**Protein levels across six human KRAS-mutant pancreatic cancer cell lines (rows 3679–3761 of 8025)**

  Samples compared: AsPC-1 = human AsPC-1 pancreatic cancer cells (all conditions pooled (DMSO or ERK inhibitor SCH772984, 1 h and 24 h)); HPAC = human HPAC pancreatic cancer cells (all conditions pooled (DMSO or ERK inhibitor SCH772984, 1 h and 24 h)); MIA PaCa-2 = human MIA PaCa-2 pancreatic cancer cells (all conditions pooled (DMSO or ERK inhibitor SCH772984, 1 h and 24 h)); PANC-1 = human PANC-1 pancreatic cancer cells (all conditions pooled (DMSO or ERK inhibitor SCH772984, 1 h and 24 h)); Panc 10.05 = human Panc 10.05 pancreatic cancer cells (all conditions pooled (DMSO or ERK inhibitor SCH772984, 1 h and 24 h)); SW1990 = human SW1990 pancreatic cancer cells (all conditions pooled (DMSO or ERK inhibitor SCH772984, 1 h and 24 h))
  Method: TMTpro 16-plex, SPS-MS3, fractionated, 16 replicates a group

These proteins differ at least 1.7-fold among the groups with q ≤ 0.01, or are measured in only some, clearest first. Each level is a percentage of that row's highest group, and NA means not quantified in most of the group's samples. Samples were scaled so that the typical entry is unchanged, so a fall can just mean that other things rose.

PHC3 (Polyhomeotic-like protein 3) [Q8NDX5]: AsPC-1 = 100, HPAC = 34, MIA PaCa-2 = 15, PANC-1 = 55, Panc 10.05 = 94, SW1990 = 56; TSR3 (18S rRNA aminocarboxypropyltransferase) [Q9UJK0]: AsPC-1 = 22, HPAC = 28, MIA PaCa-2 = 100, PANC-1 = 50, Panc 10.05 = 16, SW1990 = 15; RTEL1 (Regulator of telomere elongation helicase 1) [Q9NZ71]: AsPC-1 = 100, HPAC = 21, MIA PaCa-2 = 63, PANC-1 = 42, Panc 10.05 = NA, SW1990 = 15; ATP13A1 (Endoplasmic reticulum transmembrane helix translocase) [Q9HD20]: AsPC-1 = 86, HPAC = 84, MIA PaCa-2 = 100, PANC-1 = 15, Panc 10.05 = 85, SW1990 = 47; SLC25A35 (Solute carrier family 25 member 35) [Q3KQZ1]: AsPC-1 = 100, HPAC = NA, MIA PaCa-2 = 15, PANC-1 = 58, Panc 10.05 = NA, SW1990 = 33; GBA1 (Lysosomal acid glucosylceramidase) [P04062]: AsPC-1 = 38, HPAC = 100, MIA PaCa-2 = 26, PANC-1 = 19, Panc 10.05 = 15, SW1990 = 20; WRNIP1 (ATPase WRNIP1) [Q96S55]: AsPC-1 = 15, HPAC = 39, MIA PaCa-2 = 100, PANC-1 = 43, Panc 10.05 = 49, SW1990 = 18; CENPH (Centromere protein H) [Q9H3R5]: AsPC-1 = 100, HPAC = 62, MIA PaCa-2 = 34, PANC-1 = 38, Panc 10.05 = 15, SW1990 = 30; CIAO2B (Cytosolic iron-sulfur assembly component 2B) [Q9Y3D0]: AsPC-1 = 15, HPAC = 43, MIA PaCa-2 = 54, PANC-1 = 45, Panc 10.05 = 100, SW1990 = 85; HSPA13 (Heat shock 70 kDa protein 13) [P48723]: AsPC-1 = 100, HPAC = 15, MIA PaCa-2 = 93, PANC-1 = 31, Panc 10.05 = 19, SW1990 = 56; NAF1 (H/ACA ribonucleoprotein complex non-core subunit NAF1) [Q96HR8]: AsPC-1 = 24, HPAC = 45, MIA PaCa-2 = 32, PANC-1 = 29, Panc 10.05 = 100, SW1990 = 15; UBL3 (Ubiquitin-like protein 3) [O95164]: AsPC-1 = 43, HPAC = 100, MIA PaCa-2 = NA, PANC-1 = 15, Panc 10.05 = NA, SW1990 = NA; FOCAD (Focadhesin) [Q5VW36]: AsPC-1 = 15, HPAC = 47, MIA PaCa-2 = NA, PANC-1 = 20, Panc 10.05 = 100, SW1990 = 57; C7orf25 (UPF0415 protein C7orf25) [Q9BPX7]: AsPC-1 = 60, HPAC = 48, MIA PaCa-2 = 15, PANC-1 = 47, Panc 10.05 = 77, SW1990 = 100; VPS18 (Vacuolar protein sorting-associated protein 18 homolog) [Q9P253]: AsPC-1 = 20, HPAC = 22, MIA PaCa-2 = 22, PANC-1 = 100, Panc 10.05 = 39, SW1990 = 15; EMSY (BRCA2-interacting transcriptional repressor EMSY) [Q7Z589]: AsPC-1 = 15, HPAC = 32, MIA PaCa-2 = 89, PANC-1 = 50, Panc 10.05 = 87, SW1990 = 100; SNX12 (Sorting nexin-12) [Q9UMY4]: AsPC-1 = 48, HPAC = 15, MIA PaCa-2 = 100, PANC-1 = 27, Panc 10.05 = 27, SW1990 = 26; ZBTB2 (Zinc finger and BTB domain-containing protein 2) [Q8N680]: AsPC-1 = NA, HPAC = 100, MIA PaCa-2 = NA, PANC-1 = 63, Panc 10.05 = NA, SW1990 = 15; UBE2D3/UBE2D2 (Ubiquitin-conjugating enzyme E2 D3) [P61077]: AsPC-1 = 29, HPAC = 100, MIA PaCa-2 = 88, PANC-1 = 39, Panc 10.05 = 74, SW1990 = 15; DNAJC30 (DnaJ homolog subfamily C member 30, mitochondrial) [Q96LL9]: AsPC-1 = 15, HPAC = NA, MIA PaCa-2 = 95, PANC-1 = 100, Panc 10.05 = 41, SW1990 = 68; SPR (Sepiapterin reductase) [P35270]: AsPC-1 = 100, HPAC = 38, MIA PaCa-2 = 78, PANC-1 = 63, Panc 10.05 = 47, SW1990 = 15; RGL3 (Ral guanine nucleotide dissociation stimulator-like 3) [Q3MIN7]: AsPC-1 = 57, HPAC = 15, MIA PaCa-2 = NA, PANC-1 = NA, Panc 10.05 = 100, SW1990 = NA; FAM177A1 (Protein FAM177A1) [Q8N128]: AsPC-1 = 72, HPAC = 33, MIA PaCa-2 = 37, PANC-1 = 15, Panc 10.05 = 25, SW1990 = 100.
MRPL55 (Large ribosomal subunit protein mL55) [Q7Z7F7]: AsPC-1 = 100, HPAC = 31, MIA PaCa-2 = 41, PANC-1 = 83, Panc 10.05 = 15, SW1990 = 27; APOBEC3C (DNA dC->dU-editing enzyme APOBEC-3C) [Q9NRW3]: AsPC-1 = 18, HPAC = 100, MIA PaCa-2 = 64, PANC-1 = 15, Panc 10.05 = 26, SW1990 = 26; PLEKHA2 (Pleckstrin homology domain-containing family A member 2) [Q9HB19]: AsPC-1 = 29, HPAC = 51, MIA PaCa-2 = 15, PANC-1 = NA, Panc 10.05 = 58, SW1990 = 100; SECISBP2L (Selenocysteine insertion sequence-binding protein 2-like) [Q93073]: AsPC-1 = 30, HPAC = 18, MIA PaCa-2 = 18, PANC-1 = 100, Panc 10.05 = 64, SW1990 = 15; MECOM (Histone-lysine N-methyltransferase MECOM) [Q03112]: AsPC-1 = 59, HPAC = 100, MIA PaCa-2 = NA, PANC-1 = 77, Panc 10.05 = NA, SW1990 = 15; CDS2 (Phosphatidate cytidylyltransferase 2) [O95674]: AsPC-1 = 98, HPAC = 40, MIA PaCa-2 = 15, PANC-1 = 29, Panc 10.05 = 73, SW1990 = 100; EPC1 (Enhancer of polycomb homolog 1) [Q9H2F5]: AsPC-1 = 47, HPAC = NA, MIA PaCa-2 = 60, PANC-1 = 100, Panc 10.05 = NA, SW1990 = 15; ZBTB11 (Zinc finger and BTB domain-containing protein 11) [O95625]: AsPC-1 = 15, HPAC = 77, MIA PaCa-2 = 95, PANC-1 = 100, Panc 10.05 = 21, SW1990 = 73; SPG7 (Mitochondrial inner membrane m-AAA protease component paraplegin) [Q9UQ90]: AsPC-1 = 63, HPAC = 15, MIA PaCa-2 = 100, PANC-1 = 28, Panc 10.05 = 45, SW1990 = 25; POFUT2 (GDP-fucose protein O-fucosyltransferase 2) [Q9Y2G5]: AsPC-1 = 15, HPAC = 35, MIA PaCa-2 = 60, PANC-1 = 100, Panc 10.05 = 43, SW1990 = 30; ZMPSTE24 (CAAX prenyl protease 1 homolog) [O75844]: AsPC-1 = 35, HPAC = 67, MIA PaCa-2 = 52, PANC-1 = 50, Panc 10.05 = 15, SW1990 = 100; S100P (Protein S100-P) [P25815]: AsPC-1 = 15, HPAC = 100, MIA PaCa-2 = NA, PANC-1 = 10, Panc 10.05 = NA, SW1990 = 12; PANK2 (Pantothenate kinase 2, mitochondrial) [Q9BZ23]: AsPC-1 = 59, HPAC = 85, MIA PaCa-2 = 100, PANC-1 = 15, Panc 10.05 = 32, SW1990 = 90; CEP131 (Centrosomal protein of 131 kDa) [Q9UPN4]: AsPC-1 = 34, HPAC = 57, MIA PaCa-2 = 25, PANC-1 = 24, Panc 10.05 = 15, SW1990 = 100; RNPEPL1 (Aminopeptidase RNPEPL1) [Q9HAU8]: AsPC-1 = 100, HPAC = NA, MIA PaCa-2 = 28, PANC-1 = NA, Panc 10.05 = NA, SW1990 = 15; METTL18 (Histidine protein methyltransferase 1 homolog) [O95568]: AsPC-1 = NA, HPAC = 46, MIA PaCa-2 = 15, PANC-1 = NA, Panc 10.05 = 100, SW1990 = NA; TELO2 (Telomere length regulation protein TEL2 homolog) [Q9Y4R8]: AsPC-1 = 48, HPAC = 37, MIA PaCa-2 = 100, PANC-1 = 15, Panc 10.05 = 37, SW1990 = 49; NUS1 (Dehydrodolichyl diphosphate synthase complex subunit NUS1) [Q96E22]: AsPC-1 = 46, HPAC = 15, MIA PaCa-2 = 100, PANC-1 = 33, Panc 10.05 = NA, SW1990 = 73; TUBB3 (Tubulin beta-3 chain) [Q13509]: AsPC-1 = 37, HPAC = 44, MIA PaCa-2 = 83, PANC-1 = 100, Panc 10.05 = 15, SW1990 = 39; CD81 (CD81 antigen) [P60033]: AsPC-1 = 15, HPAC = NA, MIA PaCa-2 = 48, PANC-1 = 66, Panc 10.05 = NA, SW1990 = 100; MED10 (Mediator of RNA polymerase II transcription subunit 10) [Q9BTT4]: AsPC-1 = 51, HPAC = 100, MIA PaCa-2 = 53, PANC-1 = 46, Panc 10.05 = 19, SW1990 = 15; PTOV1 (Prostate tumor-overexpressed gene 1 protein) [Q86YD1]: AsPC-1 = 15, HPAC = 57, MIA PaCa-2 = 44, PANC-1 = 20, Panc 10.05 = 19, SW1990 = 100; PRR14L (Protein PRR14L) [Q5THK1]: AsPC-1 = NA, HPAC = 100, MIA PaCa-2 = NA, PANC-1 = NA, Panc 10.05 = NA, SW1990 = 15.
C5orf24 (UPF0461 protein C5orf24) [Q7Z6I8]: AsPC-1 = 100, HPAC = 35, MIA PaCa-2 = 31, PANC-1 = 76, Panc 10.05 = 62, SW1990 = 15; PCYT1A (Choline-phosphate cytidylyltransferase A) [P49585]: AsPC-1 = 24, HPAC = 16, MIA PaCa-2 = 30, PANC-1 = 100, Panc 10.05 = 15, SW1990 = 31; GCA (Grancalcin) [P28676]: AsPC-1 = 23, HPAC = 86, MIA PaCa-2 = NA, PANC-1 = 15, Panc 10.05 = 100, SW1990 = 53; MICALL1 (MICAL-like protein 1) [Q8N3F8]: AsPC-1 = 36, HPAC = 100, MIA PaCa-2 = 19, PANC-1 = 18, Panc 10.05 = 15, SW1990 = 71; PAAF1 (Proteasomal ATPase-associated factor 1) [Q9BRP4]: AsPC-1 = 82, HPAC = 15, MIA PaCa-2 = 100, PANC-1 = 90, Panc 10.05 = 73, SW1990 = 61; STAG1 (Cohesin subunit SA-1) [Q8WVM7]: AsPC-1 = 15, HPAC = 51, MIA PaCa-2 = 41, PANC-1 = 54, Panc 10.05 = 56, SW1990 = 100; APBB1 (Amyloid beta precursor protein binding family B member 1) [O00213]: AsPC-1 = NA, HPAC = NA, MIA PaCa-2 = 100, PANC-1 = NA, Panc 10.05 = 15, SW1990 = 77; PRKAR1A (cAMP-dependent protein kinase type I-alpha regulatory subunit) [P10644]: AsPC-1 = 39, HPAC = 28, MIA PaCa-2 = 47, PANC-1 = 39, Panc 10.05 = 15, SW1990 = 100; MT-CO1 (Cytochrome c oxidase subunit 1) [P00395]: AsPC-1 = 100, HPAC = 60, MIA PaCa-2 = 77, PANC-1 = 21, Panc 10.05 = 25, SW1990 = 15; CD151 (CD151 antigen) [P48509]: AsPC-1 = 47, HPAC = 63, MIA PaCa-2 = 31, PANC-1 = 33, Panc 10.05 = 15, SW1990 = 100; PLCD1 (1-phosphatidylinositol 4,5-bisphosphate phosphodiesterase delta-1) [P51178]: AsPC-1 = NA, HPAC = 100, MIA PaCa-2 = NA, PANC-1 = NA, Panc 10.05 = NA, SW1990 = 10; THAP12 (52 kDa repressor of the inhibitor of the protein kinase) [O43422]: AsPC-1 = 15, HPAC = 83, MIA PaCa-2 = 51, PANC-1 = 100, Panc 10.05 = 53, SW1990 = 16; ING1 (Inhibitor of growth protein 1) [Q9UK53]: AsPC-1 = 15, HPAC = 93, MIA PaCa-2 = NA, PANC-1 = NA, Panc 10.05 = 52, SW1990 = 100; GSTK1 (Glutathione S-transferase kappa 1) [Q9Y2Q3]: AsPC-1 = 100, HPAC = 54, MIA PaCa-2 = 20, PANC-1 = 15, Panc 10.05 = 19, SW1990 = 22; ITGAV (Integrin alpha-V) [P06756]: AsPC-1 = 100, HPAC = 96, MIA PaCa-2 = 15, PANC-1 = 72, Panc 10.05 = 37, SW1990 = 47; ARMC10 (Armadillo repeat-containing protein 10) [Q8N2F6]: AsPC-1 = 100, HPAC = 100, MIA PaCa-2 = 86, PANC-1 = 31, Panc 10.05 = 74, SW1990 = 15; MAPKAPK5 (MAP kinase-activated protein kinase 5) [Q8IW41]: AsPC-1 = 32, HPAC = 100, MIA PaCa-2 = 15, PANC-1 = NA, Panc 10.05 = NA, SW1990 = NA; BCL7B (B-cell CLL/lymphoma 7 protein family member B) [Q9BQE9]: AsPC-1 = 71, HPAC = 100, MIA PaCa-2 = 15, PANC-1 = 30, Panc 10.05 = 24, SW1990 = 40; XPA (DNA repair protein complementing XP-A cells) [P23025]: AsPC-1 = 36, HPAC = 16, MIA PaCa-2 = 100, PANC-1 = NA, Panc 10.05 = 85, SW1990 = NA; MEX3D (RNA-binding protein MEX3D) [Q86XN8]: AsPC-1 = 30, HPAC = 16, MIA PaCa-2 = 100, PANC-1 = 32, Panc 10.05 = 18, SW1990 = 78; ZNF593 (Zinc finger protein 593) [O00488]: AsPC-1 = 16, HPAC = 39, MIA PaCa-2 = 38, PANC-1 = 100, Panc 10.05 = NA, SW1990 = 51; DHPS (Deoxyhypusine synthase) [P49366]: AsPC-1 = 18, HPAC = 16, MIA PaCa-2 = 24, PANC-1 = 41, Panc 10.05 = 52, SW1990 = 100; LPCAT3 (Lysophospholipid acyltransferase 5) [Q6P1A2]: AsPC-1 = 100, HPAC = 49, MIA PaCa-2 = 66, PANC-1 = 42, Panc 10.05 = 27, SW1990 = 16.
LRSAM1 (E3 ubiquitin-protein ligase LRSAM1) [Q6UWE0]: AsPC-1 = 16, HPAC = 79, MIA PaCa-2 = 86, PANC-1 = 38, Panc 10.05 = 100, SW1990 = 16; MVK (Mevalonate kinase) [Q03426]: AsPC-1 = 48, HPAC = 18, MIA PaCa-2 = 24, PANC-1 = 34, Panc 10.05 = 100, SW1990 = 16; MAP3K4 (Mitogen-activated protein kinase kinase kinase 4) [Q9Y6R4]: AsPC-1 = 16, HPAC = 16, MIA PaCa-2 = 49, PANC-1 = 100, Panc 10.05 = 17, SW1990 = 23; MYDGF (Myeloid-derived growth factor) [Q969H8]: AsPC-1 = 64, HPAC = 20, MIA PaCa-2 = 41, PANC-1 = 61, Panc 10.05 = 100, SW1990 = 16; AK6 (Adenylate kinase isoenzyme 6) [Q9Y3D8]: AsPC-1 = 63, HPAC = 59, MIA PaCa-2 = 93, PANC-1 = 100, Panc 10.05 = 45, SW1990 = 16; LSM6 (U6 snRNA-associated Sm-like protein LSm6) [P62312]: AsPC-1 = 58, HPAC = 38, MIA PaCa-2 = 45, PANC-1 = 16, Panc 10.05 = 30, SW1990 = 100; CHMP2A (Charged multivesicular body protein 2a) [O43633]: AsPC-1 = 16, HPAC = 51, MIA PaCa-2 = 60, PANC-1 = 64, Panc 10.05 = 100, SW1990 = 60; EEF1D (Elongation factor 1-delta) [P29692]: AsPC-1 = 47, HPAC = 44, MIA PaCa-2 = 16, PANC-1 = 31, Panc 10.05 = 100, SW1990 = 53; PDCD2L (Programmed cell death protein 2-like) [Q9BRP1]: AsPC-1 = 53, HPAC = 38, MIA PaCa-2 = 18, PANC-1 = 100, Panc 10.05 = 28, SW1990 = 16; PFDN1 (Prefoldin subunit 1) [O60925]: AsPC-1 = 19, HPAC = 16, MIA PaCa-2 = 70, PANC-1 = 60, Panc 10.05 = 59, SW1990 = 100; SLC25A24 (Mitochondrial adenyl nucleotide antiporter SLC25A24) [Q6NUK1]: AsPC-1 = 58, HPAC = 87, MIA PaCa-2 = 16, PANC-1 = 18, Panc 10.05 = 100, SW1990 = 48; KCNAB2 (Voltage-gated potassium channel subunit beta-2) [Q13303]: AsPC-1 = 16, HPAC = NA, MIA PaCa-2 = 36, PANC-1 = 26, Panc 10.05 = 100, SW1990 = NA; ANAPC2 (Anaphase-promoting complex subunit 2) [Q9UJX6]: AsPC-1 = 54, HPAC = 52, MIA PaCa-2 = 100, PANC-1 = 16, Panc 10.05 = 25, SW1990 = 22; MASTL (Serine/threonine-protein kinase greatwall) [Q96GX5]: AsPC-1 = 16, HPAC = 16, MIA PaCa-2 = 50, PANC-1 = 23, Panc 10.05 = 28, SW1990 = 100.